Serum lipid profile of fed and fasted mice with or without induced LIF expression

The cytokine LIF has been proposed to drive cachexia, partly by suppressing hepatic de novo lipogenesis. Tamoxifen induced a LIF transgene in TgLC mice, and tamoxifen-treated TgL mice were the controls. Serum from fed and fasted mice of both lines was analysed by reversed-phase LC-MS lipidomics in positive ion mode. The liver exports newly made fat into the blood as triglycerides rich in palmitate and oleate.

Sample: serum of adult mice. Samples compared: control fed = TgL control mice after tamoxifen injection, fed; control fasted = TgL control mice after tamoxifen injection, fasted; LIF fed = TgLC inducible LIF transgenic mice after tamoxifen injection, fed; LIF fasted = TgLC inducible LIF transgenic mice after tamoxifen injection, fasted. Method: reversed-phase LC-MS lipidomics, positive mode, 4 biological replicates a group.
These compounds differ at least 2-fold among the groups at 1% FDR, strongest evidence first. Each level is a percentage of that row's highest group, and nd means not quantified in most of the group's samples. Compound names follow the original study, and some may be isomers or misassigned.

metabolite	control fed	control fasted	LIF fed	LIF fasted
PE 34:3	55	7	100	68
PC 44:10	100	23	66	11
TG 44:2	100	7	23	14
LPE 18:3	100	12	45	13
PE 34:2	44	19	98	100
TG 44:3	100	7	14	23
LPC 20:5	100	32	42	20
LPC 20:3	100	89	28	22
PC 36:5	100	23	81	38
LPC 18:3	100	49	50	23
DG 40:8	17	37	76	100
DG 32:1	100	16	50	36
TG 52:1	100	12	38	37
TG 42:1	100	12	18	12
TG 44:1	100	15	17	10
PC 44:11	100	28	81	28
TG 48:1	100	23	37	23
PE 36:2	76	26	100	74
TG 46:1	100	14	35	29
LPC 18:2	100	56	50	28
DG 32:2	100	18	40	44
TG 48:2	100	18	28	22
PC 42:8	29	47	83	100
LPC 20:4	96	100	41	30
MG 16:0	78	100	33	29
PE 36:1	100	24	87	43
PE 38:6	37	32	89	100
TG 48:3	100	20	32	35
PC 40:6	37	61	98	100
TG 64:12	21	40	100	80
TG 46:3	100	20	37	38
TG 50:4	100	23	34	31
DG 38:6	30	33	93	100
CE 18:0	22	19	55	100
DG 40:7	29	38	82	100
TG 50:3	100	27	35	33
DG 40:5	51	24	95	100
PE 36:3	90	28	100	83
TG 48:6	100	19	23	25
PC 42:3	100	28	74	53
DG 38:5	34	31	100	93
TG 50:0	100	20	62	29
PC 34:0	100	47	58	38
Cer 18:1;O2/16:0	54	29	100	73
SM 18:1;O2/16:0	43	42	100	96
DG 34:3	100	30	76	79
LPE 18:2	100	40	63	41
LPE 20:3	100	60	34	31
TG 50:5	100	25	40	39
Cer 18:1;O2/24:1	43	46	100	79
TG 50:1	100	33	50	43
PE 36:4	46	36	88	100
PC 44:5	100	34	59	37
CE 20:3	100	96	44	40
TG 58:10	48	71	97	100
LPC 18:1	100	90	68	49
PC 34:4	100	49	57	36
TG 54:2	100	34	77	74
TG 56:3	100	36	58	92
MG 18:0	74	100	49	45
TG 52:6	100	32	39	36
Cer 18:1;O2/24:0	44	45	100	83
PE 38:4	54	40	97	100
Cer 18:1;O2/22:0	46	36	100	69
TG 56:8	48	58	78	100
DG 40:6	46	42	100	93
TG 56:7	47	68	84	100
Cer 18:1;O2/24:2	42	47	100	79
MG 14:0	96	100	51	45
PC 44:4	100	42	69	39
PE 38:5	60	37	100	100
TG 50:2	100	44	51	41
TG 62:11	42	62	100	81
TG 58:6	51	44	100	96
LPE 20:1	100	90	67	46
CE 18:1	44	44	83	100
LPC 22:5	86	100	62	48
TG 60:10	46	70	100	79
TG 62:14	49	71	80	100

Short, mostly saturated or monounsaturated triglycerides such as TG 44:1, TG 46:1 and TG 48:1 are highest in fed control serum. They are much lower after fasting and also lower in fed LIF mice, a pattern consistent with reduced de novo lipogenesis. Polyunsaturated phospholipids such as PE 38:6 and PC 40:6 are instead highest in the LIF groups.